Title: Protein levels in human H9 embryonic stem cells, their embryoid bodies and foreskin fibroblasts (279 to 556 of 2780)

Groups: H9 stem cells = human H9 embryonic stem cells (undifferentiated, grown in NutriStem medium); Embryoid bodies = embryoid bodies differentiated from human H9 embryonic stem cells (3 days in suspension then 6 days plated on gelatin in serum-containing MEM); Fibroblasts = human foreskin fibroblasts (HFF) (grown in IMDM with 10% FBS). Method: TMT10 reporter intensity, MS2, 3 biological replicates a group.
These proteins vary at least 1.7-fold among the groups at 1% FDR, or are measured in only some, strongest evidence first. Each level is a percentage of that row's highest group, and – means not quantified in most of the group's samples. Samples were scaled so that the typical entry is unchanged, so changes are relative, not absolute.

SPARC | H9 stem cells = 27, Embryoid bodies = 45, Fibroblasts = 100
LMCD1 | H9 stem cells = 28, Embryoid bodies = 38, Fibroblasts = 100
THBS2 | H9 stem cells = 29, Embryoid bodies = 26, Fibroblasts = 100
FBN1 | H9 stem cells = 28, Embryoid bodies = 65, Fibroblasts = 100
SYNPO2 | H9 stem cells = 23, Embryoid bodies = 24, Fibroblasts = 100
FBN2 | H9 stem cells = 27, Embryoid bodies = 100, Fibroblasts = 38
PCDHGB5 | H9 stem cells = 21, Embryoid bodies = 19, Fibroblasts = 100
RIN1 | H9 stem cells = 25, Embryoid bodies = 27, Fibroblasts = 100
SLFN5 | H9 stem cells = 28, Embryoid bodies = 34, Fibroblasts = 100
RIPOR1 | H9 stem cells = 25, Embryoid bodies = 43, Fibroblasts = 100
ITGB6 | H9 stem cells = 23, Embryoid bodies = 34, Fibroblasts = 100
CREB3L1 | H9 stem cells = 19, Embryoid bodies = 20, Fibroblasts = 100
ESRP2 | H9 stem cells = 100, Embryoid bodies = 45, Fibroblasts = 26
SERPINB8 | H9 stem cells = 28, Embryoid bodies = 34, Fibroblasts = 100
ADAM9 | H9 stem cells = 27, Embryoid bodies = 35, Fibroblasts = 100
PRNP | H9 stem cells = 23, Embryoid bodies = 27, Fibroblasts = 100
CNRIP1 | H9 stem cells = 22, Embryoid bodies = 32, Fibroblasts = 100
PARVA | H9 stem cells = 28, Embryoid bodies = 43, Fibroblasts = 100
ANKRD13A | H9 stem cells = 25, Embryoid bodies = 28, Fibroblasts = 100
AIFM2 | H9 stem cells = 41, Embryoid bodies = 28, Fibroblasts = 100
SEC22B | H9 stem cells = 29, Embryoid bodies = 34, Fibroblasts = 100
CORO1C | H9 stem cells = 28, Embryoid bodies = 39, Fibroblasts = 100
SPATS2L | H9 stem cells = 37, Embryoid bodies = 29, Fibroblasts = 100
SIRPA | H9 stem cells = 26, Embryoid bodies = 27, Fibroblasts = 100
GPC3 | H9 stem cells = 38, Embryoid bodies = 100, Fibroblasts = 21
UACA | H9 stem cells = 29, Embryoid bodies = 33, Fibroblasts = 100
APPL2 | H9 stem cells = 28, Embryoid bodies = 39, Fibroblasts = 100
EMILIN1 | H9 stem cells = 21, Embryoid bodies = 29, Fibroblasts = 100
MMP2 | H9 stem cells = 15, Embryoid bodies = 29, Fibroblasts = 100
CYBRD1 | H9 stem cells = 24, Embryoid bodies = 37, Fibroblasts = 100
TOR4A | H9 stem cells = 28, Embryoid bodies = 28, Fibroblasts = 100
MRC2 | H9 stem cells = 29, Embryoid bodies = 42, Fibroblasts = 100
PLOD2 | H9 stem cells = 28, Embryoid bodies = 51, Fibroblasts = 100
MXRA5 | H9 stem cells = 28, Embryoid bodies = 50, Fibroblasts = 100
H1-10 | H9 stem cells = 42, Embryoid bodies = 100, Fibroblasts = 29
IL6ST | H9 stem cells = 27, Embryoid bodies = 32, Fibroblasts = 100
EPCAM | H9 stem cells = 100, Embryoid bodies = 50, Fibroblasts = 28
LAMA4 | H9 stem cells = 29, Embryoid bodies = 40, Fibroblasts = 100
PRKCA | H9 stem cells = 31, Embryoid bodies = 29, Fibroblasts = 100
MYDGF | H9 stem cells = 30, Embryoid bodies = 30, Fibroblasts = 100
WNT5A | H9 stem cells = 25, Embryoid bodies = 28, Fibroblasts = 100
BHMT | H9 stem cells = 24, Embryoid bodies = 100, Fibroblasts = 36
SYT2 | H9 stem cells = 100, Embryoid bodies = 26, Fibroblasts = 23
SERPINB9 | H9 stem cells = 40, Embryoid bodies = 100, Fibroblasts = 29
MRAS | H9 stem cells = 20, Embryoid bodies = 25, Fibroblasts = 100
ALDH1A3 | H9 stem cells = 25, Embryoid bodies = 100, Fibroblasts = 53
CD248 | H9 stem cells = 28, Embryoid bodies = 31, Fibroblasts = 100
STX12 | H9 stem cells = 29, Embryoid bodies = 41, Fibroblasts = 100
MMP1 | H9 stem cells = 17, Embryoid bodies = 24, Fibroblasts = 100
CD9 | H9 stem cells = 56, Embryoid bodies = 27, Fibroblasts = 100
ROR2 | H9 stem cells = 28, Embryoid bodies = 100, Fibroblasts = 43
SYNC | H9 stem cells = 27, Embryoid bodies = 30, Fibroblasts = 100
ESRP1 | H9 stem cells = 100, Embryoid bodies = 41, Fibroblasts = 29
TPPP3 | H9 stem cells = 20, Embryoid bodies = 100, Fibroblasts = 27
ITGB1 | H9 stem cells = 29, Embryoid bodies = 40, Fibroblasts = 100
MYPN | H9 stem cells = 30, Embryoid bodies = 27, Fibroblasts = 100
MATN2 | H9 stem cells = 29, Embryoid bodies = 36, Fibroblasts = 100
FTL | H9 stem cells = 100, Embryoid bodies = 29, Fibroblasts = 37
NEK7 | H9 stem cells = 21, Embryoid bodies = 26, Fibroblasts = 100
CRYL1 | H9 stem cells = 27, Embryoid bodies = 53, Fibroblasts = 100
DNAH14 | H9 stem cells = 24, Embryoid bodies = 24, Fibroblasts = 100
CA2 | H9 stem cells = 36, Embryoid bodies = 100, Fibroblasts = 25
COMP | H9 stem cells = 24, Embryoid bodies = 32, Fibroblasts = 100
PLEKHA2 | H9 stem cells = 27, Embryoid bodies = 34, Fibroblasts = 100
POLR3G | H9 stem cells = 100, Embryoid bodies = 42, Fibroblasts = 27
GCA | H9 stem cells = 100, Embryoid bodies = 95, Fibroblasts = 30
TBX3 | H9 stem cells = 26, Embryoid bodies = 47, Fibroblasts = 100
TPBG | H9 stem cells = 27, Embryoid bodies = 100, Fibroblasts = 62
PRELP | H9 stem cells = 25, Embryoid bodies = 100, Fibroblasts = 35
ARPC1B | H9 stem cells = 30, Embryoid bodies = 31, Fibroblasts = 100
PCYT1B | H9 stem cells = 100, Embryoid bodies = 51, Fibroblasts = 27
ACBD7 | H9 stem cells = 50, Embryoid bodies = 100, Fibroblasts = 30
ANXA5 | H9 stem cells = 30, Embryoid bodies = 31, Fibroblasts = 100
CCNB1 | H9 stem cells = 100, Embryoid bodies = 58, Fibroblasts = 29
DCN | H9 stem cells = 17, Embryoid bodies = 30, Fibroblasts = 100
CRIP2 | H9 stem cells = 27, Embryoid bodies = 56, Fibroblasts = 100
CLMP | H9 stem cells = 31, Embryoid bodies = 26, Fibroblasts = 100
PARP4 | H9 stem cells = 27, Embryoid bodies = 25, Fibroblasts = 100
A1BG | H9 stem cells = 100, Embryoid bodies = 30, Fibroblasts = 28
PRKG1 | H9 stem cells = 25, Embryoid bodies = 43, Fibroblasts = 100
SH3BGRL3 | H9 stem cells = 30, Embryoid bodies = 35, Fibroblasts = 100
PCOLCE | H9 stem cells = 30, Embryoid bodies = 45, Fibroblasts = 100
C7orf25 | H9 stem cells = 31, Embryoid bodies = 31, Fibroblasts = 100
CALU | H9 stem cells = 30, Embryoid bodies = 41, Fibroblasts = 100
LRRFIP1 | H9 stem cells = 34, Embryoid bodies = 30, Fibroblasts = 100
MAPT | H9 stem cells = 26, Embryoid bodies = 49, Fibroblasts = 100
HSPB6 | H9 stem cells = 29, Embryoid bodies = 32, Fibroblasts = 100
GLRX | H9 stem cells = 24, Embryoid bodies = 25, Fibroblasts = 100
GBE1 | H9 stem cells = 30, Embryoid bodies = 42, Fibroblasts = 100
CTNNA2 | H9 stem cells = 29, Embryoid bodies = 100, Fibroblasts = 28
MDK | H9 stem cells = 62, Embryoid bodies = 100, Fibroblasts = 24
CRISPLD2 | H9 stem cells = 20, Embryoid bodies = 40, Fibroblasts = 100
TFPI | H9 stem cells = 26, Embryoid bodies = 58, Fibroblasts = 100
PTGS2 | H9 stem cells = 26, Embryoid bodies = 26, Fibroblasts = 100
SULF1 | H9 stem cells = 30, Embryoid bodies = 38, Fibroblasts = 100
PSG5/PSG7/PSG4 | H9 stem cells = 31, Embryoid bodies = 27, Fibroblasts = 100
IFIT1 | H9 stem cells = 27, Embryoid bodies = 31, Fibroblasts = 100
GPC6 | H9 stem cells = 33, Embryoid bodies = 100, Fibroblasts = 29
ACSL1 | H9 stem cells = 33, Embryoid bodies = 31, Fibroblasts = 100
DAPL1 | H9 stem cells = 24, Embryoid bodies = 100, Fibroblasts = 36
SH2D4A | H9 stem cells = 32, Embryoid bodies = 31, Fibroblasts = 100
RETSAT | H9 stem cells = 34, Embryoid bodies = 31, Fibroblasts = 100
SYNE1 | H9 stem cells = 29, Embryoid bodies = 37, Fibroblasts = 100
ITGA2 | H9 stem cells = 24, Embryoid bodies = 33, Fibroblasts = 100
HOMER2 | H9 stem cells = 38, Embryoid bodies = 100, Fibroblasts = 28
TRIML2 | H9 stem cells = 100, Embryoid bodies = 37, Fibroblasts = 28
SIAE | H9 stem cells = 19, Embryoid bodies = 33, Fibroblasts = 100
EEA1 | H9 stem cells = 30, Embryoid bodies = 43, Fibroblasts = 100
CENPV | H9 stem cells = 59, Embryoid bodies = 100, Fibroblasts = 30
PURA | H9 stem cells = 26, Embryoid bodies = 43, Fibroblasts = 100
NEGR1 | H9 stem cells = 23, Embryoid bodies = 29, Fibroblasts = 100
USP44 | H9 stem cells = 100, Embryoid bodies = 40, Fibroblasts = 27
FHL2 | H9 stem cells = 30, Embryoid bodies = 36, Fibroblasts = 100
CDH1 | H9 stem cells = 100, Embryoid bodies = 60, Fibroblasts = 30
CYB5R1 | H9 stem cells = 31, Embryoid bodies = 46, Fibroblasts = 100
PTGR3 | H9 stem cells = 29, Embryoid bodies = 60, Fibroblasts = 100
KCNMA1 | H9 stem cells = 28, Embryoid bodies = 30, Fibroblasts = 100
SH3KBP1 | H9 stem cells = 31, Embryoid bodies = 38, Fibroblasts = 100
KDM5A | H9 stem cells = 29, Embryoid bodies = 44, Fibroblasts = 100
SCD5 | H9 stem cells = 29, Embryoid bodies = 100, Fibroblasts = 79
CD99 | H9 stem cells = 27, Embryoid bodies = 45, Fibroblasts = 100
KCNQ5 | H9 stem cells = 22, Embryoid bodies = 27, Fibroblasts = 100
SEC24D | H9 stem cells = 46, Embryoid bodies = 31, Fibroblasts = 100
TLN1 | H9 stem cells = 31, Embryoid bodies = 38, Fibroblasts = 100
HELLS | H9 stem cells = 100, Embryoid bodies = 56, Fibroblasts = 31
RRBP1 | H9 stem cells = 44, Embryoid bodies = 31, Fibroblasts = 100
MXRA8 | H9 stem cells = 31, Embryoid bodies = 44, Fibroblasts = 100
AIF1L | H9 stem cells = 100, Embryoid bodies = 100, Fibroblasts = 32
PPIC | H9 stem cells = 26, Embryoid bodies = 26, Fibroblasts = 100
PDGFRA | H9 stem cells = 27, Embryoid bodies = 37, Fibroblasts = 100
PRKCQ | H9 stem cells = 100, Embryoid bodies = 36, Fibroblasts = 22
RAB29 | H9 stem cells = 30, Embryoid bodies = 47, Fibroblasts = 100
GSTM1 | H9 stem cells = 57, Embryoid bodies = 100, Fibroblasts = 28
INPP1 | H9 stem cells = 23, Embryoid bodies = 27, Fibroblasts = 100
AASS | H9 stem cells = 100, Embryoid bodies = 77, Fibroblasts = 31
CDH11 | H9 stem cells = 29, Embryoid bodies = 81, Fibroblasts = 100
S100A10 | H9 stem cells = 27, Embryoid bodies = 37, Fibroblasts = 100
EHHADH | H9 stem cells = 27, Embryoid bodies = 26, Fibroblasts = 100
SIX5 | H9 stem cells = 82, Embryoid bodies = 100, Fibroblasts = 21
TRAM2 | H9 stem cells = 27, Embryoid bodies = 30, Fibroblasts = 100
ME3 | H9 stem cells = 30, Embryoid bodies = 100, Fibroblasts = 49
PSMB9 | H9 stem cells = 27, Embryoid bodies = 24, Fibroblasts = 100
CPQ | H9 stem cells = 28, Embryoid bodies = 44, Fibroblasts = 100
EGFR | H9 stem cells = 32, Embryoid bodies = 38, Fibroblasts = 100
SARG | H9 stem cells = 27, Embryoid bodies = 36, Fibroblasts = 100
S100A16 | H9 stem cells = 32, Embryoid bodies = 40, Fibroblasts = 100
PRDM14 | H9 stem cells = 100, Embryoid bodies = 30, Fibroblasts = 28
B2M | H9 stem cells = 32, Embryoid bodies = 39, Fibroblasts = 100
MSI1 | H9 stem cells = 51, Embryoid bodies = 100, Fibroblasts = 32
ASPH | H9 stem cells = 28, Embryoid bodies = 47, Fibroblasts = 100
STARD13 | H9 stem cells = 31, Embryoid bodies = 39, Fibroblasts = 100
CADM1 | H9 stem cells = 40, Embryoid bodies = 100, Fibroblasts = 32
RBMS2 | H9 stem cells = 29, Embryoid bodies = 41, Fibroblasts = 100
BBS2 | H9 stem cells = 27, Embryoid bodies = 100, Fibroblasts = 29
TIMP2 | H9 stem cells = 32, Embryoid bodies = 41, Fibroblasts = 100
CXADR | H9 stem cells = 83, Embryoid bodies = 100, Fibroblasts = 32
FBLN2 | H9 stem cells = 32, Embryoid bodies = 47, Fibroblasts = 100
JUN | H9 stem cells = 29, Embryoid bodies = 35, Fibroblasts = 100
RGN | H9 stem cells = 22, Embryoid bodies = 30, Fibroblasts = 100
RHOC | H9 stem cells = 31, Embryoid bodies = 34, Fibroblasts = 100
AK1 | H9 stem cells = 32, Embryoid bodies = 43, Fibroblasts = 100
LAMA1 | H9 stem cells = 45, Embryoid bodies = 100, Fibroblasts = 32
S100A13 | H9 stem cells = 32, Embryoid bodies = 67, Fibroblasts = 100
SHROOM4 | H9 stem cells = 25, Embryoid bodies = 28, Fibroblasts = 100
ANXA6 | H9 stem cells = 33, Embryoid bodies = 37, Fibroblasts = 100
CASP7 | H9 stem cells = 31, Embryoid bodies = 81, Fibroblasts = 100
pk | H9 stem cells = 25, Embryoid bodies = 34, Fibroblasts = 100
NHERF2 | H9 stem cells = 33, Embryoid bodies = 38, Fibroblasts = 100
SH3PXD2A | H9 stem cells = 32, Embryoid bodies = 38, Fibroblasts = 100
TNS3 | H9 stem cells = 32, Embryoid bodies = 52, Fibroblasts = 100
RAB11FIP5 | H9 stem cells = 33, Embryoid bodies = 34, Fibroblasts = 100
ARFGAP3 | H9 stem cells = 32, Embryoid bodies = 45, Fibroblasts = 100
NOVA2 | H9 stem cells = 100, Embryoid bodies = 81, Fibroblasts = 33
TSPYL5 | H9 stem cells = 28, Embryoid bodies = 33, Fibroblasts = 100
SLC1A4 | H9 stem cells = 26, Embryoid bodies = 43, Fibroblasts = 100
CERCAM | H9 stem cells = 28, Embryoid bodies = 32, Fibroblasts = 100
EFNA5 | H9 stem cells = 49, Embryoid bodies = 100, Fibroblasts = 23
SHISA2 | H9 stem cells = 34, Embryoid bodies = 100, Fibroblasts = 18
CHST6/CHST5 | H9 stem cells = 100, Embryoid bodies = 78, Fibroblasts = 24
CADM2 | H9 stem cells = 47, Embryoid bodies = 100, Fibroblasts = 28
RILPL1 | H9 stem cells = 32, Embryoid bodies = 62, Fibroblasts = 100
KMO | H9 stem cells = 22, Embryoid bodies = 100, Fibroblasts = 23
INF2 | H9 stem cells = 33, Embryoid bodies = 40, Fibroblasts = 100
KPNA2 | H9 stem cells = 100, Embryoid bodies = 41, Fibroblasts = 33
LIN28A | H9 stem cells = 100, Embryoid bodies = 92, Fibroblasts = 33
HSD17B2 | H9 stem cells = 31, Embryoid bodies = 100, Fibroblasts = 38
NFASC | H9 stem cells = 32, Embryoid bodies = 31, Fibroblasts = 100
SFXN3 | H9 stem cells = 33, Embryoid bodies = 45, Fibroblasts = 100
ABHD14B | H9 stem cells = 33, Embryoid bodies = 35, Fibroblasts = 100
GFPT2 | H9 stem cells = 100, Embryoid bodies = 38, Fibroblasts = 33
COL12A1 | H9 stem cells = 33, Embryoid bodies = 87, Fibroblasts = 100
DGKA | H9 stem cells = 33, Embryoid bodies = 44, Fibroblasts = 100
IGFBP4 | H9 stem cells = 22, Embryoid bodies = 24, Fibroblasts = 100
DHDDS | H9 stem cells = 32, Embryoid bodies = 26, Fibroblasts = 100
SPHK1 | H9 stem cells = 26, Embryoid bodies = 71, Fibroblasts = 100
F10 | H9 stem cells = 31, Embryoid bodies = 43, Fibroblasts = 100
CD55 | H9 stem cells = 38, Embryoid bodies = 33, Fibroblasts = 100
LPCAT2 | H9 stem cells = 31, Embryoid bodies = 39, Fibroblasts = 100
LNPEP | H9 stem cells = 26, Embryoid bodies = 55, Fibroblasts = 100
RGS10 | H9 stem cells = 33, Embryoid bodies = 40, Fibroblasts = 100
PDE1C | H9 stem cells = 28, Embryoid bodies = 29, Fibroblasts = 100
COL8A1 | H9 stem cells = 27, Embryoid bodies = 100, Fibroblasts = 37
WIPI1 | H9 stem cells = 30, Embryoid bodies = 35, Fibroblasts = 100
RND3 | H9 stem cells = 33, Embryoid bodies = 41, Fibroblasts = 100
GSTK1 | H9 stem cells = 33, Embryoid bodies = 48, Fibroblasts = 100
ZEB1 | H9 stem cells = 33, Embryoid bodies = 74, Fibroblasts = 100
ISYNA1 | H9 stem cells = 50, Embryoid bodies = 100, Fibroblasts = 33
HAL | H9 stem cells = 23, Embryoid bodies = 39, Fibroblasts = 100
SGTB | H9 stem cells = 38, Embryoid bodies = 31, Fibroblasts = 100
INPP4B | H9 stem cells = 28, Embryoid bodies = 28, Fibroblasts = 100
CYB5R3 | H9 stem cells = 33, Embryoid bodies = 42, Fibroblasts = 100
SMPD1 | H9 stem cells = 23, Embryoid bodies = 34, Fibroblasts = 100
TBC1D2B | H9 stem cells = 41, Embryoid bodies = 31, Fibroblasts = 100
LOX | H9 stem cells = 34, Embryoid bodies = 36, Fibroblasts = 100
TAGLN2 | H9 stem cells = 33, Embryoid bodies = 63, Fibroblasts = 100
BCAP29 | H9 stem cells = 32, Embryoid bodies = 42, Fibroblasts = 100
H1-2 | H9 stem cells = 53, Embryoid bodies = 100, Fibroblasts = 31
DACH1 | H9 stem cells = 32, Embryoid bodies = 100, Fibroblasts = 42
MYL4 | H9 stem cells = 31, Embryoid bodies = 100, Fibroblasts = 33
GINS4 | H9 stem cells = 100, Embryoid bodies = 76, Fibroblasts = 34
SIRT2 | H9 stem cells = 32, Embryoid bodies = 50, Fibroblasts = 100
FTH1 | H9 stem cells = 100, Embryoid bodies = 34, Fibroblasts = 41
ETHE1 | H9 stem cells = 34, Embryoid bodies = 40, Fibroblasts = 100
SORL1 | H9 stem cells = 100, Embryoid bodies = 62, Fibroblasts = 34
NCAM1 | H9 stem cells = 32, Embryoid bodies = 100, Fibroblasts = 35
PLOD3 | H9 stem cells = 34, Embryoid bodies = 41, Fibroblasts = 100
PRXL2A | H9 stem cells = 59, Embryoid bodies = 100, Fibroblasts = 28
TCIRG1 | H9 stem cells = 34, Embryoid bodies = 42, Fibroblasts = 100
SLC8A1 | H9 stem cells = 27, Embryoid bodies = 35, Fibroblasts = 100
PSIP1 | H9 stem cells = 100, Embryoid bodies = 95, Fibroblasts = 33
EHBP1L1 | H9 stem cells = 33, Embryoid bodies = 37, Fibroblasts = 100
OGFRL1 | H9 stem cells = 100, Embryoid bodies = 25, Fibroblasts = 40
ZIC3/ZIC1 | H9 stem cells = 100, Embryoid bodies = 65, Fibroblasts = 32
NFIC | H9 stem cells = 30, Embryoid bodies = 31, Fibroblasts = 100
CAPNS1 | H9 stem cells = 34, Embryoid bodies = 42, Fibroblasts = 100
EPHA7 | H9 stem cells = 57, Embryoid bodies = 100, Fibroblasts = 30
VSNL1 | H9 stem cells = 100, Embryoid bodies = 73, Fibroblasts = 33
CDC42EP3 | H9 stem cells = 33, Embryoid bodies = 40, Fibroblasts = 100
SRGAP1 | H9 stem cells = 34, Embryoid bodies = 42, Fibroblasts = 100
PRKCB | H9 stem cells = 100, Embryoid bodies = 71, Fibroblasts = 26
PALM2AKAP2 | H9 stem cells = 34, Embryoid bodies = 45, Fibroblasts = 100
LOXL2 | H9 stem cells = 34, Embryoid bodies = 56, Fibroblasts = 100
JAK1 | H9 stem cells = 35, Embryoid bodies = 35, Fibroblasts = 100
PEA15 | H9 stem cells = 34, Embryoid bodies = 38, Fibroblasts = 100
CCDC71L | H9 stem cells = 34, Embryoid bodies = 37, Fibroblasts = 100
ERBB2 | H9 stem cells = 100, Embryoid bodies = 50, Fibroblasts = 34
FERMT3 | H9 stem cells = 24, Embryoid bodies = 38, Fibroblasts = 100
SLC2A3/SLC2A14 | H9 stem cells = 66, Embryoid bodies = 100, Fibroblasts = 34
PPP1R18 | H9 stem cells = 35, Embryoid bodies = 41, Fibroblasts = 100
CTSA | H9 stem cells = 34, Embryoid bodies = 45, Fibroblasts = 100
EPS8 | H9 stem cells = 35, Embryoid bodies = 38, Fibroblasts = 100
GDF15 | H9 stem cells = 31, Embryoid bodies = 32, Fibroblasts = 100
ZCCHC24 | H9 stem cells = 30, Embryoid bodies = 33, Fibroblasts = 100
COMT | H9 stem cells = 34, Embryoid bodies = 47, Fibroblasts = 100
SEMA3C | H9 stem cells = 33, Embryoid bodies = 44, Fibroblasts = 100
SC5D | H9 stem cells = 100, Embryoid bodies = 79, Fibroblasts = 28
GBA1 | H9 stem cells = 34, Embryoid bodies = 44, Fibroblasts = 100
MAP2 | H9 stem cells = 39, Embryoid bodies = 100, Fibroblasts = 35
HMGB2 | H9 stem cells = 51, Embryoid bodies = 100, Fibroblasts = 32
ANXA3 | H9 stem cells = 78, Embryoid bodies = 100, Fibroblasts = 34
P4HB | H9 stem cells = 35, Embryoid bodies = 36, Fibroblasts = 100
ASRGL1 | H9 stem cells = 62, Embryoid bodies = 100, Fibroblasts = 34
SNX9 | H9 stem cells = 35, Embryoid bodies = 36, Fibroblasts = 100
ADGRL3 | H9 stem cells = 28, Embryoid bodies = 100, Fibroblasts = 34
PWWP2A | H9 stem cells = 100, Embryoid bodies = 68, Fibroblasts = 34
ATP1A2 | H9 stem cells = 100, Embryoid bodies = 83, Fibroblasts = 35
COL18A1 | H9 stem cells = 53, Embryoid bodies = 100, Fibroblasts = 33
MYH9 | H9 stem cells = 34, Embryoid bodies = 49, Fibroblasts = 100
TMEM59 | H9 stem cells = 29, Embryoid bodies = 28, Fibroblasts = 100
STK10 | H9 stem cells = 36, Embryoid bodies = 35, Fibroblasts = 100
TRIM16 | H9 stem cells = 34, Embryoid bodies = 43, Fibroblasts = 100
TRIM24 | H9 stem cells = 100, Embryoid bodies = 71, Fibroblasts = 34
GPRC5A | H9 stem cells = 28, Embryoid bodies = 30, Fibroblasts = 100
LARP6 | H9 stem cells = 31, Embryoid bodies = 45, Fibroblasts = 100
ADAMTS16 | H9 stem cells = 34, Embryoid bodies = 100, Fibroblasts = 27
PRG4 | H9 stem cells = 25, Embryoid bodies = 31, Fibroblasts = 100
PRAF2 | H9 stem cells = 27, Embryoid bodies = 48, Fibroblasts = 100
GNS | H9 stem cells = 34, Embryoid bodies = 62, Fibroblasts = 100